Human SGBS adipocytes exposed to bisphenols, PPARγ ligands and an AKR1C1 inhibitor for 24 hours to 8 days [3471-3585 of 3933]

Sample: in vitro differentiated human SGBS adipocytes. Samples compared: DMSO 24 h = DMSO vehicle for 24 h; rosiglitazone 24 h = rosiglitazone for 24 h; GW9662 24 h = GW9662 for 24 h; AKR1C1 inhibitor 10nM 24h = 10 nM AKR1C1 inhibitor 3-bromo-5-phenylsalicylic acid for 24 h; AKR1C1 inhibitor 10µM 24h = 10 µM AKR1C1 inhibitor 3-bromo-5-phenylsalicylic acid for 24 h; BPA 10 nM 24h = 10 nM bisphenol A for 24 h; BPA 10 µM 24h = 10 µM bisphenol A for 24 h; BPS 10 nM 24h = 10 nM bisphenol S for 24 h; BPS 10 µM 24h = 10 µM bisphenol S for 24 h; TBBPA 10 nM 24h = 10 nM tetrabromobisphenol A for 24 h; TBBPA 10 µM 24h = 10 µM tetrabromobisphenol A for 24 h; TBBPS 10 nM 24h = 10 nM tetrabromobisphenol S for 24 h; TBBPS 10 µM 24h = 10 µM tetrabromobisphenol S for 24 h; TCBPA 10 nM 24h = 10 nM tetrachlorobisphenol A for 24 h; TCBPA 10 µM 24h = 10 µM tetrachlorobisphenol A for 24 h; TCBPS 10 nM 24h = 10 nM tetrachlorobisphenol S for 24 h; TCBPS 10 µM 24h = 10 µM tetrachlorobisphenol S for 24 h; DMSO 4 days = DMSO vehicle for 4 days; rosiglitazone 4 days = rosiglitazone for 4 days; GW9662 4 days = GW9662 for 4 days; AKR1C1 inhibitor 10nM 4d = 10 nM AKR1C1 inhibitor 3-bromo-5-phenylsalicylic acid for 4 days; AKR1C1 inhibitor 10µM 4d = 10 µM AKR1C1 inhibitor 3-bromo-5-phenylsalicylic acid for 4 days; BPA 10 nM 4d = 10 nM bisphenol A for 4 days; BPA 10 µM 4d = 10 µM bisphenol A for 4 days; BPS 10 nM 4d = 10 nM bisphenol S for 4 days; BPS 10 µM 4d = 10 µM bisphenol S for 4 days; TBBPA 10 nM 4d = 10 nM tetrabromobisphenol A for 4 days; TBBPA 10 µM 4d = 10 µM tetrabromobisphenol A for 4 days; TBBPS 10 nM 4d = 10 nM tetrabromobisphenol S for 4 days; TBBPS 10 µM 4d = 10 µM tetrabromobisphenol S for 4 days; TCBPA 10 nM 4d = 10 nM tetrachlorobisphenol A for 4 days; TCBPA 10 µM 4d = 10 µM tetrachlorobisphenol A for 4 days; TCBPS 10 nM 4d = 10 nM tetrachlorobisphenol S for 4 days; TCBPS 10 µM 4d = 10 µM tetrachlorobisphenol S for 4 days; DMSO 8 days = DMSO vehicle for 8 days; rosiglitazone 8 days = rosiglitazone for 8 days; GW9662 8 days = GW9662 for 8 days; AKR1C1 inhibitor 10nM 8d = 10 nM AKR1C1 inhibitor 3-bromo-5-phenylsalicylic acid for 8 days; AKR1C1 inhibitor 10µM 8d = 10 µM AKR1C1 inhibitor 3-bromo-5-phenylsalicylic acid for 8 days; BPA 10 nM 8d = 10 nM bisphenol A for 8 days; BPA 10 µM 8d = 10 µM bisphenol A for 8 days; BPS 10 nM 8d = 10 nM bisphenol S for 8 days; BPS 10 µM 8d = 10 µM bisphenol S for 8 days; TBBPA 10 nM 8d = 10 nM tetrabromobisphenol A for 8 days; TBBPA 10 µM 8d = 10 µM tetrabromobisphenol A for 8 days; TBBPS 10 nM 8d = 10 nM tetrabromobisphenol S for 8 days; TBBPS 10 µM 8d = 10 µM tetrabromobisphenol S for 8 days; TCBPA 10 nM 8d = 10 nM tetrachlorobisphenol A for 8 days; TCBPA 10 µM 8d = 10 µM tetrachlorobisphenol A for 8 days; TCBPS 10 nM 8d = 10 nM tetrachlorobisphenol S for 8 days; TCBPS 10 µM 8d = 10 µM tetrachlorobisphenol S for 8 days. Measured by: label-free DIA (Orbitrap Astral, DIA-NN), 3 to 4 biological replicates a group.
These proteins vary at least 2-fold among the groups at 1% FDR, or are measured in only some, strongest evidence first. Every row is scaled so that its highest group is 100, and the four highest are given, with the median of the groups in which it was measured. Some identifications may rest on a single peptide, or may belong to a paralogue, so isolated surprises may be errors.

gene	levels
TTF2	BPS 10 nM 8d (100), TCBPS 10 nM 8d (99), TCBPS 10 µM 24h (97), TBBPA 10 nM 4d (97), median of 51 (85)
PRKRIP1	rosiglitazone 8 days (100), TCBPA 10 µM 8d (97), TBBPS 10 µM 8d (90), rosiglitazone 4 days (89), median of 51 (64)
EDRF1	AKR1C1 inhibitor 10µM 24h (100), AKR1C1 inhibitor 10nM 24h (90), DMSO 4 days (89), GW9662 24 h (88), median of 51 (67)
NR2C2AP	TBBPA 10 µM 8d (100), TBBPA 10 µM 24h (99), BPA 10 nM 24h (87), TBBPA 10 µM 4d (84), median of 51 (52)
TMEM219	GW9662 24 h (100), BPA 10 µM 8d (100), DMSO 24 h (97), rosiglitazone 24 h (96), median of 51 (75)
ADAMTS5	TBBPA 10 µM 8d (100), TCBPA 10 µM 4d (98), GW9662 8 days (88), TCBPA 10 µM 8d (88), median of 51 (71)
NMUR1	TCBPS 10 nM 24h (100), AKR1C1 inhibitor 10nM 4d (91), TBBPA 10 nM 4d (89), TCBPA 10 µM 24h (87), median of 46 (68)
TMA7	TBBPA 10 µM 8d (100), TCBPA 10 µM 4d (98), TCBPA 10 µM 8d (87), TBBPA 10 µM 4d (82), median of 51 (67)
DDAH2	BPA 10 µM 24h (100), TCBPA 10 nM 4d (90), BPA 10 nM 4d (88), BPS 10 nM 8d (83), median of 51 (61)
ERRFI1	AKR1C1 inhibitor 10nM 24h (100), TBBPS 10 nM 4d (97), AKR1C1 inhibitor 10nM 8d (94), TBBPA 10 µM 8d (91), median of 49 (63)
IGFBP6	TBBPA 10 µM 8d (100), TCBPA 10 µM 8d (36), BPA 10 nM 8d (36), BPA 10 µM 8d (35), median of 7 (35)
DPF2	rosiglitazone 24 h (100), TBBPS 10 µM 24h (93), TBBPS 10 nM 24h (92), GW9662 24 h (87), median of 51 (68)
BLOC1S6	TBBPA 10 µM 8d (100), TBBPA 10 µM 4d (77), DMSO 8 days (69), TBBPA 10 nM 24h (69), median of 51 (57)
ARG2	TCBPA 10 µM 8d (100), TBBPA 10 µM 8d (64), TCBPA 10 µM 4d (61), TBBPA 10 µM 4d (43), median of 5 (61)
DTNBP1	TBBPA 10 µM 8d (100), TBBPA 10 µM 4d (95), BPA 10 nM 4d (78), BPS 10 µM 4d (77), median of 51 (59)
CSF2RA	TCBPA 10 µM 8d (100), TBBPA 10 µM 4d (96), rosiglitazone 4 days (92), TCBPA 10 µM 4d (91), median of 35 (51)
SLC41A1	rosiglitazone 8 days (100), rosiglitazone 4 days (100), BPA 10 µM 24h (95), DMSO 24 h (94), median of 51 (76)
NCAM2	TBBPA 10 µM 8d (100), BPS 10 nM 8d (85), BPS 10 nM 24h (82), GW9662 24 h (79), median of 51 (61)
ARHGDIB	TBBPA 10 µM 8d (100), BPA 10 nM 8d (83), TCBPA 10 nM 8d (81), TCBPA 10 µM 8d (80), median of 51 (65)
CYB561D2	TBBPA 10 µM 8d (100), GW9662 24 h (95), rosiglitazone 8 days (93), DMSO 24 h (93), median of 51 (72)
EIF1B	rosiglitazone 24 h (100), TBBPA 10 µM 8d (99), TCBPA 10 µM 8d (87), rosiglitazone 8 days (86), median of 50 (57)
LIPT1	TBBPS 10 µM 8d (100), rosiglitazone 8 days (95), TCBPS 10 µM 8d (87), AKR1C1 inhibitor 10µM 8d (83), median of 51 (64)
CABIN1	TCBPA 10 nM 24h (100), TCBPS 10 nM 24h (94), rosiglitazone 4 days (90), AKR1C1 inhibitor 10µM 24h (72), median of 34 (53)
STN1	rosiglitazone 8 days (100), rosiglitazone 4 days (94), rosiglitazone 24 h (89), TCBPS 10 µM 8d (83), median of 51 (61)
ORC5	AKR1C1 inhibitor 10nM 24h (100), BPS 10 nM 8d (95), BPS 10 µM 8d (91), TCBPA 10 nM 24h (91), median of 51 (72)
DNLZ	TBBPA 10 µM 8d (100), TCBPA 10 µM 8d (90), TBBPA 10 µM 4d (78), rosiglitazone 4 days (77), median of 49 (47)
TUT4	TBBPA 10 µM 8d (100), TCBPA 10 µM 4d (84), TCBPA 10 µM 8d (80), TCBPA 10 nM 24h (67), median of 51 (54)
NCR3LG1	TBBPA 10 µM 8d (100), BPA 10 µM 4d (65), TCBPA 10 nM 24h (56), TCBPA 10 µM 4d (54), median of 28 (36)
FAM53B	BPS 10 µM 8d (100), AKR1C1 inhibitor 10µM 8d (92), AKR1C1 inhibitor 10µM 4d (86), TCBPA 10 nM 8d (84), median of 49 (65)
JTB	DMSO 24 h (100), rosiglitazone 24 h (87), BPS 10 µM 4d (77), AKR1C1 inhibitor 10µM 24h (71), median of 51 (60)
GMFB	BPA 10 nM 4d (100), BPA 10 nM 24h (91), TCBPA 10 nM 4d (89), DMSO 4 days (88), median of 51 (71)
NBR1	TBBPA 10 µM 8d (100), TCBPA 10 µM 8d (86), AKR1C1 inhibitor 10nM 24h (77), rosiglitazone 24 h (76), median of 51 (64)
NCOA3	TBBPA 10 µM 8d (100), BPA 10 µM 24h (58), TBBPA 10 µM 24h (57), DMSO 8 days (57), median of 51 (46)
BLZF1	TBBPA 10 µM 8d (100), BPA 10 µM 24h (84), rosiglitazone 24 h (82), TBBPA 10 nM 24h (81), median of 51 (58)
TMEM45A	TBBPA 10 nM 8d (100), TCBPS 10 nM 8d (85), TCBPS 10 nM 4d (83), TCBPA 10 nM 8d (81), median of 48 (51)
FBLN5	TCBPA 10 nM 4d (100), TBBPA 10 µM 8d (96), TCBPA 10 µM 4d (85), GW9662 4 days (82), median of 51 (66)
RGPD4	TBBPA 10 µM 8d (100), DMSO 4 days (100), TBBPA 10 µM 4d (97), BPS 10 µM 4d (91), median of 49 (65)
PCDHGA11	TCBPA 10 µM 4d (100), TCBPA 10 µM 8d (92), TBBPA 10 nM 8d (87), GW9662 4 days (80), median of 44 (54)
SMAD1	rosiglitazone 24 h (100), DMSO 24 h (89), BPA 10 µM 24h (80), TCBPA 10 nM 24h (73), median of 51 (51)
PHF2	TBBPA 10 µM 24h (100), TCBPA 10 nM 24h (89), BPA 10 nM 24h (86), rosiglitazone 24 h (86), median of 51 (71)
SMARCC1	TBBPS 10 µM 24h (100), TCBPS 10 nM 24h (88), TBBPS 10 µM 4d (86), AKR1C1 inhibitor 10nM 24h (84), median of 51 (67)
MYL3	rosiglitazone 24 h (100), TBBPA 10 µM 8d (97), DMSO 4 days (80), TBBPA 10 µM 4d (69), median of 50 (50)
TOP3A	BPS 10 nM 4d (100), BPA 10 nM 8d (94), TBBPS 10 nM 4d (92), TBBPA 10 nM 8d (89), median of 51 (68)
ANKRD13B	TCBPS 10 µM 24h (100), rosiglitazone 24 h (99), rosiglitazone 4 days (96), TBBPA 10 nM 4d (95), median of 50 (74)
AKT1S1	GW9662 4 days (100), TCBPS 10 nM 8d (94), AKR1C1 inhibitor 10µM 4d (92), AKR1C1 inhibitor 10nM 4d (90), median of 51 (61)
ATP5F1D	TBBPS 10 µM 8d (100), TCBPS 10 µM 8d (95), BPS 10 nM 8d (87), rosiglitazone 8 days (82), median of 51 (55)
IFNAR1	TCBPS 10 µM 4d (100), BPA 10 µM 8d (88), rosiglitazone 8 days (87), TCBPS 10 nM 8d (86), median of 25 (61)
FAM89A	rosiglitazone 24 h (100), TBBPS 10 µM 8d (87), TBBPA 10 nM 8d (86), BPA 10 µM 8d (85), median of 26 (59)
PIGB	AKR1C1 inhibitor 10µM 24h (100), GW9662 4 days (100), GW9662 8 days (100), TBBPA 10 nM 8d (97), median of 51 (73)
ESPNL	TBBPS 10 nM 8d (100), BPA 10 nM 8d (91), TBBPA 10 nM 4d (89), TCBPA 10 nM 8d (88), median of 51 (66)
CCNDBP1	rosiglitazone 24 h (100), DMSO 24 h (82), GW9662 24 h (79), BPA 10 µM 24h (77), median of 51 (53)
ADAMTS7	BPA 10 nM 4d (100), TCBPA 10 nM 4d (89), TCBPS 10 µM 4d (89), GW9662 24 h (87), median of 50 (65)
HACD4	BPS 10 µM 24h (100), TCBPS 10 nM 24h (92), TBBPS 10 nM 24h (92), TCBPS 10 µM 24h (91), median of 47 (63)
POLR2K	TCBPS 10 µM 8d (100), TBBPA 10 nM 4d (82), BPS 10 nM 24h (81), TCBPS 10 µM 4d (80), median of 51 (58)
GPATCH4	TBBPA 10 µM 8d (100), BPS 10 µM 24h (100), TCBPA 10 µM 24h (93), rosiglitazone 24 h (91), median of 51 (61)
CALM1/CALM2/CALM3	BPS 10 nM 8d (100), TBBPS 10 µM 8d (88), BPA 10 nM 8d (87), TCBPS 10 µM 8d (81), median of 50 (39)
RTL8C	BPS 10 µM 8d (100), TBBPS 10 µM 8d (94), DMSO 4 days (93), GW9662 4 days (90), median of 51 (65)
MFSD6	TBBPS 10 nM 24h (100), TCBPS 10 nM 4d (100), BPS 10 µM 8d (99), BPS 10 nM 4d (97), median of 51 (84)
H2AZ2/H2AZ1	TBBPA 10 µM 8d (100), AKR1C1 inhibitor 10µM 24h (65), DMSO 24 h (64), BPS 10 nM 8d (63), median of 51 (44)
PM20D1	rosiglitazone 4 days (100), rosiglitazone 8 days (97), rosiglitazone 24 h (79), TBBPA 10 µM 8d (33), median of 5 (79)
SELENOF	TBBPS 10 µM 24h (100), AKR1C1 inhibitor 10µM 24h (97), TCBPA 10 µM 24h (89), BPS 10 nM 24h (82), median of 51 (64)
LARP1B	TBBPA 10 µM 8d (100), BPS 10 µM 24h (78), AKR1C1 inhibitor 10nM 24h (73), TCBPA 10 µM 4d (73), median of 51 (61)
PTP4A3	BPS 10 nM 8d (100), TCBPS 10 nM 8d (90), TCBPA 10 nM 4d (86), DMSO 8 days (86), median of 39 (55)
TMEM39B	GW9662 24 h (100), TBBPS 10 nM 24h (80), TCBPS 10 µM 24h (78), DMSO 24 h (78), median of 50 (49)
TSEN15	TBBPA 10 nM 24h (100), BPA 10 µM 24h (94), TCBPA 10 µM 24h (86), TCBPA 10 µM 8d (81), median of 51 (53)
KCTD20	TBBPS 10 µM 4d (100), TCBPS 10 µM 4d (93), rosiglitazone 4 days (92), rosiglitazone 24 h (90), median of 51 (71)
ATL1	TBBPA 10 µM 8d (100), GW9662 24 h (78), DMSO 8 days (75), TCBPA 10 µM 8d (72), median of 51 (57)
BRD8	rosiglitazone 24 h (100), TCBPS 10 µM 24h (86), TBBPS 10 µM 8d (83), BPA 10 µM 24h (83), median of 51 (64)
LIX1L	BPA 10 nM 8d (100), TBBPA 10 nM 4d (99), AKR1C1 inhibitor 10nM 4d (92), AKR1C1 inhibitor 10nM 8d (89), median of 49 (71)
BORCS7	TCBPS 10 nM 4d (100), DMSO 4 days (99), BPS 10 nM 4d (96), BPS 10 µM 4d (96), median of 51 (67)
TIMM8B	TBBPS 10 µM 8d (100), TBBPA 10 µM 8d (95), rosiglitazone 8 days (77), TCBPS 10 µM 8d (69), median of 51 (52)
ARHGAP6	TBBPA 10 µM 8d (100), BPS 10 µM 8d (77), TCBPA 10 µM 8d (72), DMSO 8 days (71), median of 36 (44)
HSPB6	BPA 10 µM 24h (100), BPS 10 nM 8d (71), BPA 10 nM 24h (71), TBBPA 10 nM 8d (63), median of 51 (44)
SH3BGRL3	TCBPA 10 nM 4d (100), BPS 10 µM 4d (94), TBBPA 10 µM 4d (89), TCBPA 10 µM 4d (88), median of 51 (71)
PROCR	BPA 10 nM 8d (100), BPS 10 µM 24h (93), GW9662 4 days (91), AKR1C1 inhibitor 10nM 24h (89), median of 49 (62)
GZF1	TCBPA 10 nM 24h (100), rosiglitazone 24 h (91), BPS 10 µM 24h (90), TBBPS 10 µM 24h (78), median of 50 (56)
DCAF16	TCBPA 10 µM 8d (100), TCBPA 10 µM 4d (84), TBBPA 10 µM 4d (75), DMSO 8 days (65), median of 34 (50)
PXN	BPS 10 nM 4d (100), TBBPA 10 µM 4d (99), TCBPS 10 nM 4d (96), TCBPS 10 nM 8d (93), median of 51 (81)
BLOC1S2	BPA 10 nM 24h (100), TBBPS 10 µM 8d (93), TCBPA 10 nM 24h (91), TCBPS 10 µM 4d (89), median of 51 (67)
SMIM12	rosiglitazone 8 days (100), BPS 10 µM 4d (91), TBBPA 10 nM 4d (88), BPS 10 µM 24h (84), median of 51 (68)
TRIM11	TBBPA 10 µM 4d (100), TBBPA 10 µM 8d (93), TBBPS 10 nM 24h (92), TBBPA 10 µM 24h (92), median of 51 (68)
UBXN7	BPS 10 nM 8d (100), TBBPA 10 µM 8d (99), BPA 10 nM 4d (90), TBBPA 10 µM 4d (90), median of 51 (59)
LCP1	TBBPA 10 µM 8d (100), TCBPA 10 µM 8d (86), TCBPS 10 nM 24h (73), TCBPA 10 µM 4d (67), median of 49 (46)
BAG3	TCBPS 10 nM 4d (100), TCBPS 10 µM 4d (97), TBBPS 10 µM 8d (96), BPA 10 nM 24h (92), median of 51 (81)
SLC46A3	BPA 10 µM 8d (100), TBBPA 10 nM 4d (98), BPA 10 µM 4d (98), DMSO 24 h (97), median of 51 (72)
UQCC3	TCBPA 10 µM 8d (100), TBBPS 10 nM 4d (94), TCBPA 10 µM 4d (90), TBBPA 10 µM 4d (87), median of 51 (65)
COIL	AKR1C1 inhibitor 10nM 8d (100), BPS 10 nM 24h (94), AKR1C1 inhibitor 10µM 24h (93), BPA 10 µM 24h (93), median of 51 (73)
PDCD2	TBBPA 10 µM 4d (100), TCBPA 10 µM 4d (88), DMSO 24 h (85), BPS 10 µM 24h (80), median of 51 (65)
CBX4	TCBPA 10 µM 4d (100), TBBPA 10 µM 4d (83), TBBPA 10 µM 8d (75), TCBPA 10 µM 8d (73), median of 51 (43)
SUPT4H1	TCBPS 10 µM 8d (100), AKR1C1 inhibitor 10nM 8d (96), TBBPS 10 µM 8d (93), DMSO 24 h (93), median of 51 (72)
SYF2	TCBPS 10 nM 4d (100), BPS 10 µM 24h (90), rosiglitazone 24 h (76), TCBPS 10 nM 24h (74), median of 45 (44)
IFIT1	TCBPA 10 µM 8d (100), TCBPA 10 µM 4d (96), TBBPS 10 nM 4d (88), rosiglitazone 4 days (87), median of 51 (70)
JPT2	TCBPS 10 nM 24h (100), TBBPS 10 nM 24h (97), BPS 10 µM 24h (96), BPS 10 nM 24h (95), median of 51 (82)
SMCO3	TBBPA 10 µM 8d (100), BPS 10 nM 8d (98), BPA 10 nM 8d (96), TBBPS 10 µM 8d (93), median of 32 (67)
TNFAIP8L3	BPS 10 µM 8d (100), BPA 10 nM 8d (96), BPA 10 µM 8d (95), TCBPS 10 nM 4d (94), median of 51 (76)
SLC35F5	BPS 10 nM 4d (100), TBBPA 10 nM 8d (95), BPS 10 µM 8d (94), GW9662 8 days (92), median of 50 (70)
ZEB1	AKR1C1 inhibitor 10nM 8d (100), TBBPS 10 nM 4d (90), DMSO 4 days (90), BPA 10 nM 4d (89), median of 51 (65)
FILIP1L	DMSO 24 h (100), TCBPA 10 nM 8d (87), AKR1C1 inhibitor 10nM 24h (82), BPS 10 µM 24h (81), median of 51 (67)
RYBP	DMSO 8 days (100), BPS 10 µM 24h (95), TCBPS 10 µM 24h (95), TCBPS 10 nM 24h (91), median of 51 (73)
ZKSCAN1	DMSO 8 days (100), BPA 10 nM 24h (98), DMSO 4 days (93), DMSO 24 h (90), median of 51 (77)
FAIM	TCBPS 10 µM 8d (100), rosiglitazone 8 days (93), BPS 10 nM 24h (92), DMSO 8 days (92), median of 51 (70)
PCDHGA2	TCBPA 10 µM 4d (100), TCBPA 10 µM 8d (87), GW9662 24 h (86), TBBPA 10 µM 24h (79), median of 51 (60)
ZDHHC18	TBBPS 10 µM 4d (100), TCBPS 10 nM 24h (91), BPA 10 µM 4d (82), DMSO 24 h (81), median of 51 (58)
EOLA2/EOLA1	GW9662 8 days (100), TCBPS 10 nM 4d (85), AKR1C1 inhibitor 10µM 8d (81), TCBPS 10 nM 24h (78), median of 37 (58)
CD2BP2	TCBPS 10 µM 4d (100), TBBPS 10 µM 4d (90), BPS 10 µM 4d (75), TBBPS 10 µM 8d (74), median of 48 (48)
CDK17	TBBPA 10 µM 8d (100), TCBPA 10 µM 8d (78), TBBPA 10 µM 4d (76), TBBPA 10 µM 24h (73), median of 51 (53)
CTDSPL	AKR1C1 inhibitor 10µM 8d (100), TBBPA 10 nM 4d (98), AKR1C1 inhibitor 10nM 24h (95), BPA 10 µM 4d (95), median of 51 (77)
TMEM59	BPA 10 µM 24h (100), TBBPA 10 µM 8d (91), TCBPA 10 nM 4d (91), TCBPA 10 µM 24h (89), median of 51 (68)
TRIM68	TCBPA 10 nM 4d (100), TBBPA 10 nM 4d (89), TBBPS 10 nM 4d (89), TBBPS 10 nM 8d (86), median of 51 (74)
RNF185	rosiglitazone 8 days (100), TCBPS 10 µM 4d (99), TBBPS 10 µM 4d (97), TCBPA 10 µM 8d (90), median of 51 (61)
REPS2	TBBPS 10 nM 8d (100), TCBPA 10 nM 8d (96), AKR1C1 inhibitor 10nM 8d (95), BPS 10 nM 8d (95), median of 51 (75)
ANGEL1	BPS 10 µM 4d (100), BPA 10 nM 8d (98), TBBPS 10 µM 4d (98), AKR1C1 inhibitor 10µM 24h (97), median of 50 (85)
H2AC21	TBBPA 10 µM 8d (100), BPS 10 nM 8d (83), AKR1C1 inhibitor 10µM 24h (66), BPS 10 µM 8d (55), median of 43 (44)
SENP8	TBBPA 10 nM 4d (100), TBBPA 10 µM 24h (94), TCBPA 10 nM 4d (94), TBBPS 10 µM 8d (93), median of 51 (74)
PLEKHG4	TCBPA 10 µM 8d (100), TCBPS 10 nM 8d (84), DMSO 4 days (80), BPA 10 nM 8d (79), median of 38 (62)